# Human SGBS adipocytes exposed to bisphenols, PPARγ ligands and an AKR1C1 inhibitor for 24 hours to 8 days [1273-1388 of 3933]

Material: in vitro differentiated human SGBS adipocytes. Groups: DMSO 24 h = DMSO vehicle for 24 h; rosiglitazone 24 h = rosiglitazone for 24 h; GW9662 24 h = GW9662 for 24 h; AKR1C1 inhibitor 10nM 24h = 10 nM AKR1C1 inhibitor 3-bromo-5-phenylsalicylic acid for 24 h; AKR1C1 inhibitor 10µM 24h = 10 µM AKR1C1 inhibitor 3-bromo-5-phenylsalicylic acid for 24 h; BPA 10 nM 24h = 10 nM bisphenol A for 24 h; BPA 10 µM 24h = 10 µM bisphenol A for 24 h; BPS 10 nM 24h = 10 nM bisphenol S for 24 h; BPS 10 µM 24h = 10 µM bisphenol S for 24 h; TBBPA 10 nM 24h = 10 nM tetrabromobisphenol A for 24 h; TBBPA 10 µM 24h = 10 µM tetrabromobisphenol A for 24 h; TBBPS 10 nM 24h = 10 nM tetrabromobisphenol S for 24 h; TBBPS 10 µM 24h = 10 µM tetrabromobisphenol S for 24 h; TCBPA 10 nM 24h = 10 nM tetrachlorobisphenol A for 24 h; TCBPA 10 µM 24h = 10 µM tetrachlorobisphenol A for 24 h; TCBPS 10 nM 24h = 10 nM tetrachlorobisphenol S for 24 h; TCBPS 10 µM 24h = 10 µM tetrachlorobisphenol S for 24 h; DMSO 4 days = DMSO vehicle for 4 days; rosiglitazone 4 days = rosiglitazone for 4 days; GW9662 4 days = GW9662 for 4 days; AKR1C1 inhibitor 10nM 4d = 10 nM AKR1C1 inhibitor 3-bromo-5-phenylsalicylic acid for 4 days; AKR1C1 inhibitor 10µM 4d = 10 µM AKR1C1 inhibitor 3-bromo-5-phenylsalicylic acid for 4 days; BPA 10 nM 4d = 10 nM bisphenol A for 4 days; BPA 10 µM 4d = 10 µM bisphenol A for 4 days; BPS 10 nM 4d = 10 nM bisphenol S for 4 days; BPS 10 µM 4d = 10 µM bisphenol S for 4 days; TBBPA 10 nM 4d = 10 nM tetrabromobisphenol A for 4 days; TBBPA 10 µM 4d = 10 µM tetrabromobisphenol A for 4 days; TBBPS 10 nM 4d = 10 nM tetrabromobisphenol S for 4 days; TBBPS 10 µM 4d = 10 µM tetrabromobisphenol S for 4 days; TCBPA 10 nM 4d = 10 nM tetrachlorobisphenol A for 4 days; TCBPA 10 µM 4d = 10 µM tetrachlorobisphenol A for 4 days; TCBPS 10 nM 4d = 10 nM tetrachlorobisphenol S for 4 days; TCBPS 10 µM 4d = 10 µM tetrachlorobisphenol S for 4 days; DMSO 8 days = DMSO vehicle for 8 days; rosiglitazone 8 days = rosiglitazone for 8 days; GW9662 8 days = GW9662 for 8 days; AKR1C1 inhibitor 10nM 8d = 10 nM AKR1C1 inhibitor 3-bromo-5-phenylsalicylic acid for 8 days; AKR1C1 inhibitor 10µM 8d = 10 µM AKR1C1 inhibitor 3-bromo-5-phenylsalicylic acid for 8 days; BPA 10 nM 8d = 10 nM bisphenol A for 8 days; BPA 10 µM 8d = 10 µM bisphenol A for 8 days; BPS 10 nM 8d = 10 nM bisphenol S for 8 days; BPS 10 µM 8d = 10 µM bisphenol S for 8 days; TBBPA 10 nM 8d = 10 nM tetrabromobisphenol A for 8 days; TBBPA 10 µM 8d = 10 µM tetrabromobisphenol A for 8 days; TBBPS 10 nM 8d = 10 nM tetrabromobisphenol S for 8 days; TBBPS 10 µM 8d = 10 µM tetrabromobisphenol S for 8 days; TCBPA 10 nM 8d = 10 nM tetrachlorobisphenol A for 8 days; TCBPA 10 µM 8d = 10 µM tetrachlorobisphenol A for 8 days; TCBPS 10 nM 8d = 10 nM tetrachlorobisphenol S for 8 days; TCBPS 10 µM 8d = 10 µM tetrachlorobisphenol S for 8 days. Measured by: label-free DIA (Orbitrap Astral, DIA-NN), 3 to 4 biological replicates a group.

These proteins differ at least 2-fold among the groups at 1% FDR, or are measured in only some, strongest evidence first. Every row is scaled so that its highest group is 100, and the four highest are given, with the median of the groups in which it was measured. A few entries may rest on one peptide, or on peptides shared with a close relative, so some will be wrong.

Gene,Protein id,Levels
RDH5,Q92781,"TCBPA 10 µM 8d (100), BPS 10 µM 8d (94), TCBPA 10 µM 4d (92), rosiglitazone 8 days (86), median of 51 (56)"
DSE,Q9UL01,"TCBPS 10 nM 4d (100), DMSO 4 days (98), DMSO 8 days (97), TBBPS 10 nM 8d (97), median of 51 (79)"
GOLGA5,Q8TBA6,"TBBPA 10 µM 8d (100), TCBPA 10 µM 8d (88), TBBPA 10 µM 4d (79), TCBPA 10 µM 4d (73), median of 51 (52)"
AGFG2,O95081,"TBBPS 10 nM 4d (100), BPA 10 µM 8d (100), DMSO 8 days (99), GW9662 8 days (91), median of 51 (73)"
ERN1,O75460,"TBBPA 10 µM 8d (100), TCBPA 10 µM 8d (74), TBBPA 10 µM 4d (69), TCBPA 10 µM 4d (57), median of 49 (24)"
GHITM,Q9H3K2,"AKR1C1 inhibitor 10nM 8d (100), TBBPA 10 nM 4d (95), TBBPA 10 nM 8d (94), BPS 10 nM 8d (92), median of 51 (78)"
SSR4,P51571,"TBBPA 10 µM 8d (100), TBBPA 10 µM 4d (68), TCBPA 10 µM 4d (62), TCBPA 10 µM 8d (61), median of 51 (51)"
NUDT12,Q9BQG2,"rosiglitazone 8 days (100), BPA 10 µM 8d (94), GW9662 8 days (92), TBBPA 10 nM 8d (91), median of 51 (77)"
ALG1,Q9BT22,"TCBPS 10 nM 8d (100), TCBPS 10 µM 8d (99), BPA 10 µM 8d (99), TCBPA 10 nM 8d (95), median of 51 (81)"
CD81,P60033,"TBBPA 10 µM 8d (100), BPA 10 nM 8d (89), DMSO 8 days (85), BPA 10 µM 8d (77), median of 51 (61)"
LRRC32,Q14392,"TCBPA 10 µM 8d (100), TCBPA 10 µM 4d (66), BPA 10 nM 8d (65), TBBPA 10 µM 4d (62), median of 51 (41)"
TMEM256,Q8N2U0,"rosiglitazone 8 days (100), BPA 10 µM 8d (79), DMSO 8 days (79), TCBPA 10 nM 8d (78), median of 51 (53)"
COX7A1,P24310,"TBBPS 10 nM 4d (100), BPS 10 µM 8d (99), BPS 10 µM 4d (96), TCBPS 10 nM 4d (95), median of 51 (72)"
SPCS2,Q15005,"TBBPA 10 µM 8d (100), TCBPA 10 µM 8d (74), TBBPA 10 µM 4d (70), TCBPA 10 µM 4d (70), median of 51 (54)"
DCLK1,O15075,"BPS 10 nM 8d (100), TBBPA 10 µM 8d (94), BPA 10 nM 8d (94), TCBPA 10 µM 8d (93), median of 51 (61)"
TAPBPL,Q9BX59,"TCBPA 10 µM 8d (100), TCBPA 10 µM 4d (78), TBBPS 10 nM 8d (73), DMSO 8 days (72), median of 51 (54)"
SNRPD1,P62314,"DMSO 24 h (100), TBBPS 10 µM 24h (88), BPS 10 µM 24h (82), BPS 10 nM 24h (82), median of 51 (56)"
TSKU,Q8WUA8,"BPS 10 µM 8d (100), TBBPS 10 µM 8d (100), TBBPS 10 µM 4d (99), TCBPS 10 µM 8d (95), median of 51 (67)"
SCYL3,Q8IZE3,"TCBPS 10 µM 24h (100), TCBPA 10 nM 24h (97), TBBPS 10 nM 24h (93), BPS 10 µM 24h (93), median of 51 (76)"
HADH,Q16836,"TBBPS 10 µM 8d (100), rosiglitazone 8 days (96), TCBPS 10 µM 8d (95), BPS 10 µM 8d (92), median of 51 (70)"
DICER1,Q9UPY3,"rosiglitazone 4 days (100), rosiglitazone 24 h (100), rosiglitazone 8 days (96), AKR1C1 inhibitor 10µM 24h (92), median of 51 (69)"
COX11,Q9Y6N1,"rosiglitazone 8 days (100), rosiglitazone 24 h (80), DMSO 24 h (78), GW9662 24 h (76), median of 51 (54)"
AS3MT,Q9HBK9,"TCBPS 10 nM 8d (100), DMSO 8 days (97), GW9662 8 days (94), TBBPS 10 nM 8d (92), median of 51 (56)"
DENND4C,Q5VZ89,"TCBPS 10 µM 8d (100), rosiglitazone 8 days (100), TBBPS 10 µM 8d (95), rosiglitazone 4 days (92), median of 51 (78)"
AK4,P27144,"TBBPS 10 µM 8d (100), rosiglitazone 8 days (95), TCBPS 10 µM 8d (95), rosiglitazone 4 days (90), median of 51 (67)"
B4GAT1,O43505,"TBBPS 10 µM 4d (100), TCBPS 10 µM 8d (97), TCBPS 10 µM 4d (96), TBBPS 10 µM 8d (95), median of 51 (83)"
ADARB1,P78563,"AKR1C1 inhibitor 10nM 8d (100), GW9662 8 days (100), AKR1C1 inhibitor 10nM 4d (95), TCBPS 10 nM 4d (94), median of 51 (81)"
LRPPRC,P42704,"rosiglitazone 4 days (100), AKR1C1 inhibitor 10µM 4d (96), TBBPS 10 µM 24h (95), rosiglitazone 8 days (95), median of 51 (89)"
LRRN4CL,Q8ND94,"TBBPS 10 µM 8d (100), rosiglitazone 8 days (94), TBBPS 10 µM 4d (91), rosiglitazone 4 days (86), median of 51 (54)"
PHYH,O14832,"rosiglitazone 8 days (100), rosiglitazone 4 days (79), TCBPS 10 µM 8d (75), BPA 10 µM 4d (74), median of 51 (63)"
GGT5,P36269,"AKR1C1 inhibitor 10nM 8d (100), BPS 10 nM 8d (87), AKR1C1 inhibitor 10µM 8d (83), BPA 10 nM 8d (82), median of 51 (57)"
FBP1,P09467,"TCBPS 10 µM 8d (100), BPS 10 µM 8d (95), TBBPS 10 µM 8d (93), TBBPA 10 nM 8d (85), median of 51 (54)"
POR,P16435,"TBBPA 10 µM 8d (100), TCBPA 10 µM 8d (92), rosiglitazone 8 days (86), TBBPS 10 µM 8d (74), median of 51 (50)"
MANBA,O00462,"TBBPA 10 µM 8d (100), TCBPA 10 nM 24h (86), AKR1C1 inhibitor 10nM 24h (84), GW9662 24 h (82), median of 51 (72)"
PRADC1,Q9BSG0,"BPA 10 nM 24h (100), TBBPS 10 µM 24h (97), BPA 10 µM 24h (87), TCBPS 10 nM 24h (86), median of 51 (63)"
PXK,Q7Z7A4,"TCBPA 10 µM 8d (100), TBBPA 10 µM 4d (88), TBBPA 10 µM 8d (88), TCBPA 10 µM 4d (87), median of 51 (61)"
PYGL,P06737,"TBBPA 10 nM 8d (100), TBBPS 10 nM 8d (99), TCBPS 10 nM 8d (98), TCBPA 10 nM 8d (96), median of 51 (67)"
LMNB2,Q03252,"AKR1C1 inhibitor 10nM 24h (100), AKR1C1 inhibitor 10µM 24h (96), TBBPA 10 µM 8d (86), TBBPS 10 nM 24h (84), median of 51 (56)"
OAT,P04181,"TBBPA 10 µM 8d (100), TCBPS 10 nM 8d (77), BPS 10 nM 8d (76), BPA 10 nM 8d (76), median of 51 (53)"
MTHFD1L,Q6UB35,"TBBPA 10 µM 8d (100), TCBPA 10 µM 8d (89), TBBPA 10 µM 4d (74), TCBPA 10 µM 4d (72), median of 51 (45)"
TMEM242,Q9NWH2,"TBBPA 10 µM 8d (100), TBBPA 10 µM 4d (62), TCBPA 10 µM 4d (54), TCBPA 10 µM 8d (47), median of 51 (29)"
COL14A1,Q05707,"BPS 10 nM 8d (100), TCBPA 10 µM 4d (98), BPA 10 nM 8d (97), BPA 10 µM 8d (90), median of 51 (77)"
IGFBP7,Q16270,"AKR1C1 inhibitor 10nM 24h (100), DMSO 24 h (91), BPA 10 nM 24h (91), TCBPA 10 µM 24h (87), median of 51 (67)"
TARBP2,Q15633,"rosiglitazone 4 days (100), rosiglitazone 24 h (99), DMSO 24 h (96), TBBPA 10 nM 24h (89), median of 51 (70)"
EPS15L1,Q9UBC2,"TCBPS 10 µM 4d (100), TBBPS 10 µM 8d (95), BPA 10 µM 4d (92), BPS 10 µM 4d (92), median of 51 (78)"
TECR,Q9NZ01,"rosiglitazone 8 days (100), TBBPS 10 µM 8d (83), rosiglitazone 4 days (81), rosiglitazone 24 h (79), median of 51 (59)"
SPCS3,P61009,"TBBPA 10 µM 8d (100), TCBPA 10 µM 8d (77), TCBPA 10 µM 4d (73), TBBPA 10 µM 4d (71), median of 51 (56)"
SFXN3,Q9BWM7,"TBBPA 10 µM 8d (100), TCBPA 10 µM 8d (75), BPS 10 nM 8d (70), BPA 10 nM 8d (69), median of 51 (52)"
WDSUB1,Q8N9V3,"TBBPA 10 µM 8d (100), TCBPA 10 µM 8d (85), TBBPA 10 µM 4d (72), TCBPA 10 µM 4d (64), median of 51 (53)"
TGFB1I1,O43294,"AKR1C1 inhibitor 10nM 24h (100), BPA 10 nM 24h (87), AKR1C1 inhibitor 10nM 4d (87), BPS 10 nM 24h (83), median of 51 (61)"
PDLIM7,Q9NR12,"TBBPA 10 µM 8d (100), TCBPA 10 µM 4d (78), AKR1C1 inhibitor 10nM 4d (77), AKR1C1 inhibitor 10nM 8d (76), median of 51 (61)"
FAT1,Q14517,"AKR1C1 inhibitor 10nM 8d (100), BPA 10 nM 8d (96), DMSO 8 days (95), AKR1C1 inhibitor 10nM 24h (91), median of 51 (71)"
DAP3,P51398,"rosiglitazone 4 days (100), rosiglitazone 8 days (98), TBBPS 10 µM 4d (93), TBBPS 10 µM 8d (92), median of 51 (82)"
CCDC88A,Q3V6T2,"rosiglitazone 24 h (100), BPS 10 µM 24h (97), rosiglitazone 8 days (93), TCBPA 10 µM 24h (92), median of 51 (78)"
POLRMT,O00411,"TCBPA 10 µM 8d (100), TBBPA 10 µM 4d (93), rosiglitazone 8 days (86), TCBPA 10 µM 4d (80), median of 51 (55)"
GUF1,Q8N442,"rosiglitazone 8 days (100), TCBPS 10 µM 8d (90), TBBPS 10 µM 8d (88), AKR1C1 inhibitor 10µM 8d (83), median of 51 (69)"
FAM13A,O94988,"TBBPA 10 µM 4d (100), TCBPA 10 µM 8d (83), rosiglitazone 24 h (83), TCBPA 10 µM 4d (82), median of 51 (47)"
CDC42EP1,Q00587,"AKR1C1 inhibitor 10nM 8d (100), BPA 10 nM 8d (90), AKR1C1 inhibitor 10nM 4d (78), BPA 10 µM 8d (78), median of 51 (65)"
DGKQ,P52824,"rosiglitazone 4 days (100), TBBPS 10 µM 4d (97), rosiglitazone 24 h (93), rosiglitazone 8 days (92), median of 51 (70)"
COMP,P49747,"BPA 10 nM 8d (100), AKR1C1 inhibitor 10nM 8d (91), BPS 10 nM 8d (78), DMSO 8 days (77), median of 49 (46)"
ABHD6,Q9BV23,"rosiglitazone 8 days (100), rosiglitazone 4 days (82), rosiglitazone 24 h (76), TBBPA 10 µM 8d (75), median of 51 (54)"
SHMT1,P34896,"TCBPS 10 µM 8d (100), BPS 10 µM 8d (98), AKR1C1 inhibitor 10µM 8d (98), TBBPS 10 nM 8d (91), median of 51 (72)"
ANXA1,P04083,"TBBPA 10 µM 8d (100), DMSO 8 days (73), BPS 10 µM 8d (72), TBBPA 10 nM 8d (70), median of 51 (57)"
RRAGA,Q7L523,"TBBPA 10 µM 8d (100), TCBPA 10 µM 8d (71), TBBPA 10 µM 4d (60), TCBPA 10 µM 4d (58), median of 51 (46)"
TCP11L1,Q9NUJ3,"TBBPA 10 µM 8d (100), BPA 10 nM 8d (95), TCBPA 10 nM 8d (92), BPS 10 nM 8d (90), median of 51 (70)"
PRRC1,Q96M27,"TBBPA 10 µM 8d (100), TBBPA 10 µM 4d (85), TCBPA 10 µM 8d (85), TCBPA 10 µM 4d (76), median of 51 (56)"
CNRIP1,Q96F85,"TBBPA 10 µM 8d (100), TCBPA 10 µM 4d (65), TBBPA 10 µM 4d (64), GW9662 24 h (64), median of 51 (47)"
TMEM268,Q5VZI3,"TBBPA 10 µM 8d (100), rosiglitazone 4 days (94), TBBPS 10 µM 8d (86), TBBPS 10 µM 4d (86), median of 51 (69)"
THY1,P04216,"TBBPA 10 µM 8d (100), DMSO 24 h (90), AKR1C1 inhibitor 10nM 24h (87), GW9662 24 h (83), median of 51 (57)"
HSD17B8,Q92506,"rosiglitazone 8 days (100), TBBPS 10 µM 8d (86), AKR1C1 inhibitor 10µM 8d (86), GW9662 8 days (83), median of 51 (59)"
DHRS3,O75911,"rosiglitazone 8 days (100), TCBPS 10 µM 8d (76), rosiglitazone 4 days (76), rosiglitazone 24 h (72), median of 51 (54)"
LTV1,Q96GA3,"rosiglitazone 24 h (100), TCBPS 10 µM 4d (98), TBBPS 10 µM 4d (94), TBBPS 10 µM 24h (89), median of 51 (72)"
ANO6,Q4KMQ2,"DMSO 24 h (100), rosiglitazone 24 h (99), rosiglitazone 8 days (94), GW9662 24 h (92), median of 51 (75)"
PLPP3,O14495,"BPA 10 nM 8d (100), BPS 10 nM 8d (99), TCBPS 10 nM 8d (95), BPS 10 nM 4d (92), median of 51 (70)"
PGM1,P36871,"rosiglitazone 8 days (100), TBBPS 10 µM 8d (93), TCBPS 10 µM 8d (87), TBBPS 10 µM 4d (76), median of 51 (55)"
RNGTT,O60942,"TBBPS 10 µM 24h (100), TBBPS 10 µM 4d (98), rosiglitazone 4 days (97), TCBPA 10 nM 24h (95), median of 51 (78)"
RNF125,Q96EQ8,"rosiglitazone 8 days (100), rosiglitazone 24 h (76), rosiglitazone 4 days (74), DMSO 24 h (65), median of 49 (40)"
LRRC8B,Q6P9F7,"rosiglitazone 8 days (100), AKR1C1 inhibitor 10nM 8d (88), TCBPS 10 nM 4d (86), TBBPS 10 nM 8d (83), median of 50 (68)"
UQCRH,P07919,"rosiglitazone 8 days (100), TBBPA 10 µM 8d (96), DMSO 8 days (79), GW9662 8 days (74), median of 51 (39)"
ANXA11,P50995,"TBBPS 10 nM 8d (100), BPS 10 nM 8d (99), DMSO 8 days (98), TBBPA 10 nM 8d (98), median of 51 (80)"
NEDD4,P46934,"TBBPA 10 µM 8d (100), TCBPA 10 µM 8d (76), TBBPA 10 µM 4d (66), TCBPA 10 µM 4d (64), median of 51 (53)"
PPP2R5A,Q15172,"rosiglitazone 24 h (100), TCBPS 10 µM 4d (99), TCBPS 10 nM 24h (97), TBBPS 10 µM 4d (97), median of 51 (87)"
MTARC1,Q5VT66,"AKR1C1 inhibitor 10µM 8d (100), BPS 10 µM 8d (89), GW9662 8 days (87), AKR1C1 inhibitor 10nM 8d (87), median of 51 (69)"
NPR2,P20594,"TCBPA 10 nM 8d (100), DMSO 4 days (100), BPA 10 µM 8d (99), BPA 10 nM 8d (99), median of 51 (83)"
PHKB,Q93100,"TCBPS 10 nM 8d (100), TBBPS 10 nM 8d (95), TBBPA 10 nM 8d (92), DMSO 8 days (88), median of 51 (67)"
LAMB2,P55268,"BPA 10 nM 4d (100), TCBPS 10 nM 24h (99), BPA 10 µM 4d (99), TCBPS 10 nM 4d (99), median of 51 (88)"
FBXL15,Q9H469,"TCBPS 10 µM 8d (100), rosiglitazone 8 days (98), TBBPS 10 µM 8d (96), rosiglitazone 4 days (95), median of 51 (77)"
FGGY,Q96C11,"TBBPS 10 nM 8d (100), TBBPA 10 nM 8d (98), TCBPS 10 nM 8d (95), BPS 10 nM 8d (95), median of 51 (66)"
WDR3,Q9UNX4,"AKR1C1 inhibitor 10nM 24h (100), AKR1C1 inhibitor 10µM 24h (98), rosiglitazone 24 h (72), TBBPS 10 µM 24h (71), median of 51 (45)"
NFXL1,Q6ZNB6,"TBBPA 10 µM 8d (100), TCBPA 10 µM 8d (62), TBBPA 10 µM 4d (51), GW9662 24 h (47), median of 51 (38)"
MRPL39,Q9NYK5,"rosiglitazone 4 days (100), GW9662 4 days (100), TCBPS 10 nM 24h (99), AKR1C1 inhibitor 10µM 24h (99), median of 51 (94)"
SGCG,Q13326,"TBBPA 10 µM 8d (100), AKR1C1 inhibitor 10nM 8d (86), TCBPA 10 µM 8d (86), BPA 10 nM 8d (79), median of 51 (61)"
SCCPDH,Q8NBX0,"rosiglitazone 8 days (100), TBBPS 10 µM 8d (92), TCBPS 10 µM 8d (82), AKR1C1 inhibitor 10µM 8d (75), median of 51 (53)"
GNB4,Q9HAV0,"TBBPA 10 µM 8d (100), BPA 10 nM 8d (85), BPS 10 nM 8d (78), TCBPS 10 nM 8d (78), median of 51 (64)"
TRIP10,Q15642,"TBBPA 10 µM 8d (100), BPA 10 nM 8d (73), TCBPA 10 µM 8d (71), TCBPA 10 µM 4d (71), median of 51 (59)"
GSK3B,P49841,"BPS 10 µM 4d (100), TBBPS 10 µM 8d (97), BPS 10 µM 8d (96), AKR1C1 inhibitor 10µM 4d (95), median of 51 (90)"
FAM114A1,Q8IWE2,"TBBPA 10 µM 8d (100), DMSO 4 days (75), GW9662 4 days (75), GW9662 24 h (64), median of 51 (49)"
GNG2,P59768,"BPA 10 µM 8d (100), TCBPA 10 nM 4d (97), BPA 10 µM 4d (97), TBBPA 10 nM 8d (95), median of 51 (61)"
GANAB,Q14697,"DMSO 24 h (100), rosiglitazone 8 days (92), rosiglitazone 24 h (91), BPA 10 µM 4d (90), median of 51 (86)"
UGGT2,Q9NYU1,"AKR1C1 inhibitor 10nM 24h (100), BPA 10 nM 24h (99), AKR1C1 inhibitor 10µM 24h (99), TCBPS 10 µM 24h (99), median of 51 (78)"
TOR1AIP1,Q5JTV8,"TBBPA 10 µM 8d (100), TCBPA 10 µM 8d (82), TCBPA 10 µM 4d (74), TBBPA 10 µM 4d (74), median of 51 (51)"
LYPLA2,O95372,"BPA 10 µM 24h (100), TBBPA 10 nM 24h (100), TCBPA 10 nM 24h (90), TBBPA 10 µM 24h (90), median of 51 (48)"
HOOK2,Q96ED9,"rosiglitazone 24 h (100), TBBPS 10 µM 4d (99), TCBPS 10 µM 4d (98), BPS 10 µM 4d (98), median of 51 (87)"
BAG5,Q9UL15,"rosiglitazone 8 days (100), rosiglitazone 24 h (94), rosiglitazone 4 days (89), TCBPS 10 µM 4d (85), median of 51 (68)"
DOCK5,Q9H7D0,"TBBPA 10 µM 8d (100), TCBPA 10 µM 8d (83), BPA 10 nM 8d (82), BPS 10 nM 8d (81), median of 51 (66)"
ALG8,Q9BVK2,"rosiglitazone 8 days (100), rosiglitazone 4 days (88), AKR1C1 inhibitor 10nM 8d (82), AKR1C1 inhibitor 10nM 24h (81), median of 51 (72)"
ECHDC1,Q9NTX5,"TBBPS 10 µM 8d (100), TCBPS 10 µM 8d (99), rosiglitazone 8 days (93), BPS 10 µM 8d (92), median of 51 (67)"
TRPM4,Q8TD43,"BPS 10 nM 8d (100), AKR1C1 inhibitor 10nM 24h (95), AKR1C1 inhibitor 10µM 24h (87), AKR1C1 inhibitor 10nM 8d (84), median of 51 (66)"
RNASE4,P34096,"TBBPA 10 µM 8d (100), TCBPS 10 µM 8d (34), rosiglitazone 4 days (34), AKR1C1 inhibitor 10µM 24h (33), median of 51 (22)"
SRPRA,P08240,"TBBPA 10 µM 8d (100), TCBPA 10 µM 8d (70), TBBPA 10 µM 4d (62), TCBPA 10 µM 4d (56), median of 51 (48)"
VMA12,Q8N511,"rosiglitazone 8 days (100), TBBPS 10 µM 8d (99), TCBPS 10 µM 4d (88), rosiglitazone 4 days (87), median of 51 (74)"
RGS3,P49796,"TBBPA 10 µM 4d (100), TCBPA 10 µM 8d (96), TBBPA 10 µM 8d (95), TCBPA 10 µM 4d (88), median of 51 (39)"
NDUFA3,O95167,"rosiglitazone 8 days (100), rosiglitazone 24 h (95), DMSO 24 h (88), rosiglitazone 4 days (76), median of 51 (49)"
TMEM119,Q4V9L6,"TBBPA 10 µM 8d (100), BPA 10 nM 8d (98), BPS 10 nM 8d (84), AKR1C1 inhibitor 10nM 4d (81), median of 51 (55)"
RAB5IF,Q9BUV8,"DMSO 24 h (100), rosiglitazone 24 h (92), GW9662 24 h (88), rosiglitazone 8 days (54), median of 51 (29)"
SOS1,Q07889,"TCBPS 10 nM 8d (100), AKR1C1 inhibitor 10nM 8d (99), TBBPS 10 nM 8d (98), TBBPA 10 nM 8d (98), median of 51 (77)"